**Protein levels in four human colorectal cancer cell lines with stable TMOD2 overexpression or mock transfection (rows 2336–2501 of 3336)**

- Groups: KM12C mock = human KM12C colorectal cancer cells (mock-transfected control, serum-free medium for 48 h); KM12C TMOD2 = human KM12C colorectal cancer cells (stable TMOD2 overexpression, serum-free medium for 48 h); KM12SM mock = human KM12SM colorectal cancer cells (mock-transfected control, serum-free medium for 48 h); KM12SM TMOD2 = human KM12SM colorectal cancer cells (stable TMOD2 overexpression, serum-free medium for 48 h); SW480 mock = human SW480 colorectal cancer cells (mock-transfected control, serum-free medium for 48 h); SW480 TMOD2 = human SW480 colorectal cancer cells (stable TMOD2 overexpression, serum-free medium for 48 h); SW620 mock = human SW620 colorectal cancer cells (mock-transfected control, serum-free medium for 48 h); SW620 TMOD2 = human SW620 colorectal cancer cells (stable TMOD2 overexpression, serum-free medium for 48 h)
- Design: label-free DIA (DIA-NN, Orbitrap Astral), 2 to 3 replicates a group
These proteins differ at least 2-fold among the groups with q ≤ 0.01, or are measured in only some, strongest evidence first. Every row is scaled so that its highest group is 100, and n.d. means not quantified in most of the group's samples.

| gene | name | KM12C mock | KM12C TMOD2 | KM12SM mock | KM12SM TMOD2 | SW480 mock | SW480 TMOD2 | SW620 mock | SW620 TMOD2 |
| --- | --- | --- | --- | --- | --- | --- | --- | --- | --- |
| CENPH | Centromere protein H | 47 | 36 | 73 | 54 | 79 | 71 | 82 | 100 |
| DLG3 | Disks large homolog 3 | 88 | 61 | 79 | 69 | 41 | 50 | 80 | 100 |
| CDC45 | Cell division control protein 45 homolog | 47 | 67 | 41 | 54 | 79 | 93 | 77 | 100 |
| PIGS | GPI-anchor transamidase component PIGS | 95 | 100 | 89 | 75 | 58 | 65 | 43 | 51 |
| CBX8 | Chromobox protein homolog 8 | 57 | 63 | 89 | 90 | 38 | 53 | 100 | 93 |
| COMMD1 | COMM domain-containing protein 1 | 38 | 34 | 35 | 23 | 81 | 100 | 64 | 63 |
| INTS15 | Integrator complex subunit 15 | 77 | 53 | 29 | 41 | 100 | 73 | 86 | 82 |
| GLUL | Glutamine synthetase | 23 | n.d. | 100 | 77 | 26 | 37 | 35 | 24 |
| CMPK2 | UMP-CMP kinase 2, mitochondrial | 35 | 100 | 21 | 31 | n.d. | n.d. | n.d. | n.d. |
| MAFG | Transcription factor MafG | 28 | 38 | 79 | 44 | 93 | 74 | 100 | 82 |
| RRAS | Ras-related protein R-Ras | 51 | 51 | 59 | 38 | 70 | 100 | 21 | 37 |
| SEH1L | Nucleoporin SEH1 | 48 | 52 | 60 | 53 | 100 | 93 | 93 | 81 |
| ZNF93 | Zinc finger protein 93 | 52 | 61 | 41 | 100 | 52 | 16 | 42 | 37 |
| SQSTM1 | Sequestosome-1 | 100 | 69 | 62 | 39 | 82 | 38 | 63 | 23 |
| POLE2 | DNA polymerase epsilon subunit 2 | 37 | 57 | 65 | 73 | 69 | 89 | 100 | 92 |
| PTGES2 | Prostaglandin E synthase 2 | 100 | 70 | 68 | 47 | 68 | 59 | 63 | 64 |
| PNKP | Bifunctional polynucleotide phosphatase/kinase | 90 | 79 | 60 | 47 | 89 | 100 | 66 | 62 |
| MAU2 | MAU2 chromatid cohesion factor homolog | 45 | 39 | 88 | 89 | 31 | 65 | 82 | 100 |
| SAMD9 | Sterile alpha motif domain-containing protein 9 | 31 | 100 | 22 | n.d. | 16 | 19 | 28 | 18 |
| PLOD1 | Procollagen-lysine,2-oxoglutarate 5-dioxygenase 1 | 100 | 94 | 85 | 50 | 57 | 64 | 58 | 60 |
| PIN4 | Peptidyl-prolyl cis-trans isomerase NIMA-interacting 4 | 49 | 53 | 73 | 92 | 88 | 100 | 74 | 95 |
| VPS28 | Vacuolar protein sorting-associated protein 28 homolog | 92 | 84 | 100 | 95 | 47 | 45 | 82 | 85 |
| NKRF | NF-kappa-B-repressing factor | 55 | 63 | 48 | 57 | 71 | 70 | 88 | 100 |
| PHKB | Phosphorylase b kinase regulatory subunit beta | 81 | 82 | 90 | 100 | 46 | 47 | 85 | 86 |
| TCF3 | Transcription factor E2-alpha | 61 | 36 | 25 | 37 | 25 | 48 | 100 | 67 |
| POLD2 | DNA polymerase delta subunit 2 | 47 | 51 | 58 | 100 | 74 | 77 | 60 | 63 |
| SLC39A10 | Zinc transporter ZIP10 | 100 | 90 | 73 | 62 | 38 | 51 | 55 | 43 |
| TBCEL | Tubulin-specific chaperone cofactor E-like protein | 32 | 63 | 28 | 37 | 93 | 100 | 97 | 87 |
| RFC3 | Replication factor C subunit 3 | 55 | 58 | 68 | 49 | 100 | 82 | 74 | 73 |
| CEP41 | Centrosomal protein of 41 kDa | 51 | 27 | 47 | 72 | 94 | 100 | 47 | 46 |
| MBD3 | Methyl-CpG-binding domain protein 3 | 44 | 46 | 38 | 61 | 81 | 95 | 81 | 100 |
| CLTA | Clathrin light chain A | 76 | 100 | 94 | 100 | 93 | 76 | 56 | 45 |
| EMC10 | ER membrane protein complex subunit 10 | 62 | 94 | 62 | 36 | 83 | 92 | 100 | 65 |
| PPP4R2 | Serine/threonine-protein phosphatase 4 regulatory subunit 2 | 46 | 59 | 51 | 40 | 87 | 100 | 86 | 78 |
| CYBC1 | Cytochrome b-245 chaperone 1 | 60 | 24 | 100 | 36 | 16 | 54 | 50 | 40 |
| GTF2F1 | General transcription factor IIF subunit 1 | 57 | 49 | 79 | 100 | 100 | 94 | 91 | 61 |
| FAT1 | Protocadherin Fat 1 | 48 | 53 | 42 | 44 | 76 | 100 | 49 | 43 |
| IGF2BP1 | Insulin-like growth factor 2 mRNA-binding protein 1 | 36 | 35 | n.d. | n.d. | 89 | 93 | 100 | 90 |
| AADAT | Kynurenine/alpha-aminoadipate aminotransferase, mitochondrial | 29 | 42 | n.d. | n.d. | 35 | n.d. | 64 | 100 |
| CERS2 | Ceramide synthase 2 | 40 | 43 | 39 | 26 | 62 | 59 | 87 | 100 |
| HLCS | Biotin--protein ligase | 46 | 53 | 54 | 100 | 73 | 57 | 99 | 78 |
| WIPI1 | WD repeat domain phosphoinositide-interacting protein 1 | 36 | 26 | n.d. | n.d. | 100 | 98 | 37 | 45 |
| AP3M2 | AP-3 complex subunit mu-2 | 54 | 33 | 55 | 100 | 22 | 37 | n.d. | 39 |
| SEPTIN8 | Septin-8 | 71 | 58 | 72 | 100 | 51 | 76 | 50 | 54 |
| PTPMT1 | Phosphatidylglycerophosphatase and protein-tyrosine phosphatase 1 | 58 | 67 | 43 | 77 | 56 | 45 | 95 | 100 |
| ARID3A | AT-rich interactive domain-containing protein 3A | n.d. | 28 | n.d. | n.d. | 48 | 46 | 100 | 98 |
| PDXP | Chronophin | 50 | 58 | 52 | 49 | 46 | 59 | 88 | 100 |
| FNIP1 | Folliculin-interacting protein 1 | n.d. | 37 | 37 | 15 | 100 | 41 | 42 | n.d. |
| CWF19L1 | CWF19-like protein 1 | 68 | 70 | 81 | 100 | 68 | 51 | 48 | 45 |
| PPP1R14B | Protein phosphatase 1 regulatory subunit 14B | 21 | 38 | 20 | 53 | 77 | 49 | 100 | 72 |
| CDCA5 | Sororin | 38 | 50 | 57 | 45 | 87 | 89 | 71 | 100 |
| RCOR2 | REST corepressor 2 | n.d. | n.d. | 28 | 29 | n.d. | n.d. | 96 | 100 |
| DERA | Deoxyribose-phosphate aldolase | 89 | 54 | 32 | 76 | 77 | 100 | 58 | 85 |
| SYNGR1 | Synaptogyrin-1 | n.d. | n.d. | n.d. | n.d. | 70 | 100 | 34 | 40 |
| GLCE | D-glucuronyl C5-epimerase | 95 | 97 | 68 | 100 | 42 | 59 | 39 | 31 |
| AKAP8L | A-kinase anchor protein 8-like | 54 | 44 | 48 | 59 | 77 | 77 | 100 | 80 |
| COG2 | Conserved oligomeric Golgi complex subunit 2 | 89 | 87 | 95 | 100 | 59 | 49 | 68 | 47 |
| RELA | Transcription factor p65 | 82 | 76 | 47 | 58 | 77 | 77 | 100 | 87 |
| KRIT1 | Krev interaction trapped protein 1 | 64 | 52 | 28 | 47 | 97 | 100 | 55 | 43 |
| ARL2BP | ADP-ribosylation factor-like protein 2-binding protein | 43 | 45 | 50 | 48 | 64 | 51 | 100 | 93 |
| RAB3D | Ras-related protein Rab-3D | 25 | 56 | 50 | 100 | 19 | 39 | 19 | n.d. |
| SNX30 | Sorting nexin-30 | 51 | 60 | 70 | 73 | 87 | 100 | 44 | 31 |
| SNAP23 | Synaptosomal-associated protein 23 | 63 | 61 | 100 | 62 | 33 | 36 | 45 | 50 |
| MFSD1 | Lysosomal dipeptide transporter MFSD1 | 78 | 69 | 100 | 78 | 70 | 92 | 52 | 45 |
| CDC25B | M-phase inducer phosphatase 2 | 48 | 56 | 33 | n.d. | 61 | 64 | 83 | 100 |
| LUZP1 | Leucine zipper protein 1 | 68 | 81 | 100 | 73 | 77 | 69 | 44 | 47 |
| PLD1 | Phospholipase D1 | 54 | 62 | 100 | 90 | 36 | 50 | n.d. | 31 |
| MGAT5 | Alpha-1,6-mannosylglycoprotein 6-beta-N-acetylglucosaminyltransferase A | 63 | 62 | 55 | 44 | 100 | 99 | 89 | 99 |
| CROT | Peroxisomal carnitine O-octanoyltransferase | n.d. | n.d. | n.d. | n.d. | 90 | 100 | 29 | 32 |
| TMC5 | Transmembrane channel-like protein 5 | 57 | 74 | 77 | 100 | n.d. | 23 | 43 | n.d. |
| CCNB2 | G2/mitotic-specific cyclin-B2 | 52 | 52 | 96 | 50 | 97 | 92 | 67 | 100 |
| NDUFS4 | NADH dehydrogenase [ubiquinone] iron-sulfur protein 4, mitochondrial | 68 | 56 | 49 | 68 | 46 | 46 | 77 | 100 |
| STRN | Striatin | 49 | 56 | 46 | 60 | 85 | 100 | 48 | 53 |
| PPIG | Peptidyl-prolyl cis-trans isomerase G | 77 | 77 | 73 | 62 | 70 | 100 | 42 | 39 |
| ECI2 | Enoyl-CoA delta isomerase 2 | 55 | 46 | 57 | 100 | 54 | 67 | 67 | 58 |
| ACP2 | Lysosomal acid phosphatase | 84 | 48 | 64 | 81 | 69 | 54 | 100 | 64 |
| ACYP1 | Acylphosphatase-1 | 69 | 84 | 100 | 67 | 61 | 52 | 47 | 70 |
| TGOLN2 | Trans-Golgi network integral membrane protein 2 | 92 | 100 | 54 | 41 | 73 | 81 | 81 | 69 |
| TMEM185B | Transmembrane protein 185B | 46 | 52 | 50 | 28 | 98 | 100 | 53 | 85 |
| RAB27A | Ras-related protein Rab-27A | 64 | 100 | 98 | 94 | 38 | 42 | 61 | 72 |
| NFATC2IP | NFATC2-interacting protein | 56 | 79 | 100 | 83 | 66 | 76 | 33 | 35 |
| FBXO30 | F-box only protein 30 | 63 | 44 | 65 | 100 | 37 | 19 | 31 | 39 |
| NPNT | Nephronectin | 100 | 54 | 92 | 27 | n.d. | n.d. | n.d. | n.d. |
| CHCHD2 | Coiled-coil-helix-coiled-coil-helix domain-containing protein 2 | 69 | 38 | 51 | 36 | 67 | 85 | 100 | 67 |
| SYNE2 | Nesprin-2 | 43 | 46 | 93 | 100 | 41 | 52 | 51 | 55 |
| RBM33 | RNA-binding protein 33 | 46 | 52 | 52 | 49 | 75 | 76 | 84 | 100 |
| PDP2 | [Pyruvate dehydrogenase [acetyl-transferring]]-phosphatase 2, mitochondrial | 26 | n.d. | 22 | 26 | 24 | n.d. | 100 | 68 |
| TRAPPC12 | Trafficking protein particle complex subunit 12 | 64 | 70 | 100 | 96 | 41 | 43 | 62 | 53 |
| RAB3GAP2 | Rab3 GTPase-activating protein non-catalytic subunit | 51 | 50 | 65 | 81 | 68 | 87 | 100 | 100 |
| THBS1 | Thrombospondin-1 | 32 | 73 | 100 | 58 | 37 | 43 | 50 | 35 |
| DONSON | Protein downstream neighbor of Son | 33 | 33 | n.d. | 22 | 56 | 100 | 25 | 34 |
| CHEK2 | Serine/threonine-protein kinase Chk2 | 74 | 79 | 70 | 100 | 50 | 55 | 48 | 43 |
| ZNF385A | Zinc finger protein 385A | n.d. | n.d. | n.d. | n.d. | 72 | 100 | 35 | 33 |
| OSGEPL1 | tRNA N6-adenosine threonylcarbamoyltransferase, mitochondrial | 61 | 61 | 42 | 23 | 55 | 60 | 74 | 100 |
| APLP2 | Amyloid beta precursor like protein 2 | 57 | 63 | 100 | 76 | 98 | 87 | 52 | 50 |
| ATPAF2 | ATP synthase mitochondrial F1 complex assembly factor 2 | 71 | 86 | 99 | 100 | 59 | 52 | 48 | 47 |
| CXorf38 | Uncharacterized protein CXorf38 | 49 | 60 | 68 | 44 | 58 | 77 | 70 | 100 |
| ODR4 | Protein odr-4 homolog | 45 | 45 | 100 | 65 | 66 | 67 | 80 | 73 |
| C9orf78 | Splicing factor C9orf78 | 56 | 66 | 69 | 40 | 100 | 82 | 67 | 73 |
| MYO5C | Unconventional myosin-Vc | 69 | 67 | 63 | 100 | 49 | 50 | 50 | 39 |
| IL17RA | Interleukin-17 receptor A | 100 | 81 | n.d. | n.d. | 20 | 45 | 31 | n.d. |
| ADGRG6 | Adhesion G-protein coupled receptor G6 | 76 | 100 | 50 | 72 | 29 | n.d. | n.d. | n.d. |
| CDCA7L | Cell division cycle-associated 7-like protein | 37 | 41 | 40 | 45 | 97 | 74 | 100 | 71 |
| CPSF4 | Cleavage and polyadenylation specificity factor subunit 4 | 56 | 60 | 46 | 39 | 71 | 79 | 83 | 100 |
| MAN1A2 | Mannosyl-oligosaccharide 1,2-alpha-mannosidase IB | 92 | 87 | 99 | 100 | 45 | 40 | 61 | 58 |
| RABGGTB | Geranylgeranyl transferase type-2 subunit beta | 83 | 100 | 74 | 35 | 83 | 69 | 62 | 64 |
| LSM6 | U6 snRNA-associated Sm-like protein LSm6 | 46 | 47 | 58 | 51 | 58 | 55 | 80 | 100 |
| EIF2D | Eukaryotic translation initiation factor 2D | 100 | 83 | 91 | 99 | 56 | 49 | 57 | 66 |
| LONP2 | Lon protease homolog 2, peroxisomal | 45 | 47 | 47 | 61 | 38 | 43 | 79 | 100 |
| NDUFA7 | NADH dehydrogenase [ubiquinone] 1 alpha subcomplex subunit 7 | 54 | 49 | 53 | 51 | 63 | 56 | 100 | 89 |
| ZDHHC5 | Palmitoyltransferase ZDHHC5 | 34 | 56 | 58 | 70 | 84 | 100 | 76 | 79 |
| SKA1 | SKA complex subunit 1 | 40 | 35 | 68 | 57 | 96 | 100 | 29 | 40 |
| BLTP3B | Bridge-like lipid transfer protein family member 3B | 48 | 52 | 88 | 100 | 47 | 58 | 32 | 30 |
| PIBF1 | Progesterone-induced-blocking factor 1 | 39 | 39 | 72 | 83 | 66 | 73 | 100 | 91 |
| SLC39A6 | Zinc transporter ZIP6 | 54 | 58 | 100 | 51 | 50 | 32 | 19 | 47 |
| COX18 | Cytochrome c oxidase assembly protein COX18, mitochondrial | 93 | 96 | 100 | 65 | 65 | n.d. | 68 | 34 |
| SCO2 | Protein SCO2 homolog, mitochondrial | 100 | 82 | 65 | 57 | 45 | 49 | 46 | 50 |
| NUB1 | NEDD8 ultimate buster 1 | 55 | 40 | 38 | 42 | 94 | 100 | 98 | 83 |
| PHF6 | PHD finger protein 6 | 43 | 50 | 58 | 65 | 83 | 79 | 75 | 100 |
| MIF | Macrophage migration inhibitory factor | 100 | 75 | 66 | 56 | 54 | 34 | 64 | 46 |
| FGD5 | FYVE, RhoGEF and PH domain-containing protein 5 | n.d. | n.d. | n.d. | n.d. | 97 | 100 | n.d. | 33 |
| AGTRAP | Type-1 angiotensin II receptor-associated protein | 64 | 81 | 69 | 100 | 80 | 54 | 27 | 29 |
| BUD31 | Protein BUD31 homolog | 49 | 56 | 46 | 53 | 100 | 92 | 55 | 50 |
| YES1 | Tyrosine-protein kinase Yes | 33 | 39 | 66 | 72 | 78 | 100 | 51 | 40 |
| CAMSAP3 | Calmodulin-regulated spectrin-associated protein 3 | 71 | 69 | 67 | 60 | 45 | 51 | 100 | 87 |
| RRP8 | Ribosomal RNA-processing protein 8 | 42 | 51 | 55 | 54 | 71 | 57 | 74 | 100 |
| AGAP3 | Arf-GAP with GTPase, ANK repeat and PH domain-containing protein 3 | 63 | 53 | 51 | 52 | 46 | 42 | 94 | 100 |
| RAB11FIP5 | Rab11 family-interacting protein 5 | 77 | 86 | 100 | 71 | 65 | 66 | 25 | 45 |
| ARHGAP26 | Rho GTPase-activating protein 26 | 100 | 66 | 60 | 66 | 40 | 47 | 61 | 67 |
| TMUB1 | Transmembrane and ubiquitin-like domain-containing protein 1 | 67 | 85 | 100 | 70 | 38 | 42 | 75 | 64 |
| TMEM167B | Protein kish-B | 74 | 78 | 100 | 76 | 29 | 27 | 51 | 43 |
| ROR1 | Inactive tyrosine-protein kinase transmembrane receptor ROR1 | 39 | 31 | 100 | 30 | 85 | 61 | 39 | 29 |
| GNPAT | Dihydroxyacetone phosphate acyltransferase | 78 | 78 | 97 | 100 | 35 | 51 | 46 | 56 |
| DHRS11 | Dehydrogenase/reductase SDR family member 11 | 51 | 57 | 63 | 100 | 87 | 76 | 43 | 50 |
| MRPL34 | Large ribosomal subunit protein bL34m | 98 | 62 | 48 | 63 | 100 | 53 | 80 | 75 |
| MCTP2 | Multiple C2 and transmembrane domain-containing protein 2 | 72 | 65 | 57 | 100 | n.d. | n.d. | 41 | 26 |
| GALNT5 | Polypeptide N-acetylgalactosaminyltransferase 5 | 83 | 78 | 42 | 54 | n.d. | n.d. | 100 | 81 |
| ATP2C1 | Calcium-transporting ATPase type 2C member 1 | 100 | 83 | 42 | 54 | 38 | 39 | 45 | 31 |
| MRPS6 | Small ribosomal subunit protein bS6m | 54 | 53 | 58 | 48 | 100 | 83 | 80 | 78 |
| STX18 | Syntaxin-18 | 63 | 86 | 100 | 85 | 35 | 43 | 80 | 80 |
| NDUFB4 | NADH dehydrogenase [ubiquinone] 1 beta subcomplex subunit 4 | 68 | 65 | 47 | 72 | 58 | 54 | 78 | 100 |
| GNB1 | Guanine nucleotide-binding protein G(I)/G(S)/G(T) subunit beta-1 | 65 | 53 | 60 | 54 | 61 | 42 | 100 | 86 |
| CUTC | Copper homeostasis protein cutC homolog | 41 | 46 | 68 | 63 | 50 | 38 | 81 | 100 |
| NDFIP1 | NEDD4 family-interacting protein 1 | 50 | 51 | 33 | 59 | 100 | 96 | 48 | 51 |
| ZNF326 | DBIRD complex subunit ZNF326 | 60 | 65 | 54 | 41 | 47 | 55 | 77 | 100 |
| SOD1 | Superoxide dismutase [Cu-Zn] | 54 | 83 | 51 | 49 | 100 | 55 | 32 | 30 |
| PRIM2 | DNA primase large subunit | 48 | 46 | 56 | 53 | 92 | 85 | 68 | 100 |
| DCAF8 | DDB1- and CUL4-associated factor 8 | 43 | 62 | 100 | 79 | 46 | 46 | 57 | 78 |
| ERI1 | 3'-5' exoribonuclease 1 | 73 | 71 | 93 | 100 | 46 | 40 | 66 | 78 |
| TBL1XR1 | F-box-like/WD repeat-containing protein TBL1XR1 | 40 | 48 | 55 | 57 | 100 | 76 | 44 | 51 |
| FBXL6 | F-box/LRR-repeat protein 6 | 56 | 55 | 100 | 76 | 42 | 42 | 22 | 47 |
| HECTD1 | E3 ubiquitin-protein ligase HECTD1 | 51 | 55 | 63 | 48 | 75 | 77 | 98 | 100 |
| SLC67A1 | Solute carrier family 67 member A1 | 52 | 66 | 45 | 60 | 39 | 34 | 73 | 100 |
| RUNDC1 | RUN domain-containing protein 1 | 60 | 70 | 60 | 100 | 28 | 29 | 46 | 50 |
| PTPRG | Receptor-type tyrosine-protein phosphatase gamma | 33 | 45 | 70 | 100 | 31 | 33 | n.d. | n.d. |
| ENDOG | Endonuclease G, mitochondrial | 85 | 77 | 100 | 71 | 62 | 46 | 65 | 85 |
| TNFRSF10A | Tumor necrosis factor receptor superfamily member 10A | 37 | 53 | 58 | 26 | 100 | 84 | 55 | 47 |
| SEL1L3 | Protein sel-1 homolog 3 | 94 | 93 | 100 | 55 | 30 | n.d. | 53 | 29 |
| LMBRD2 | G-protein coupled receptor-associated protein LMBRD2 | 62 | 60 | 47 | 100 | 17 | 21 | 62 | 41 |
| TGIF1 | Homeobox protein TGIF1 | 28 | 41 | 85 | 65 | 94 | 100 | 43 | 41 |
| TMEM59 | Transmembrane protein 59 | 68 | 100 | 95 | 79 | 66 | 63 | 37 | 38 |
| EI24 | Etoposide-induced protein 2.4 homolog | 62 | 79 | 100 | 90 | 48 | 50 | 84 | 68 |
| DHX33 | ATP-dependent RNA helicase DHX33 | 55 | 71 | 68 | 78 | 63 | 50 | 100 | 98 |
| RFK | Riboflavin kinase | 87 | 70 | 100 | 54 | 29 | n.d. | 48 | 41 |
| TRIR | Telomerase RNA component interacting RNase | 67 | 81 | 67 | 47 | 74 | 79 | 100 | 78 |
| SENP3 | Sentrin-specific protease 3 | 55 | 49 | 49 | 57 | 64 | 62 | 79 | 100 |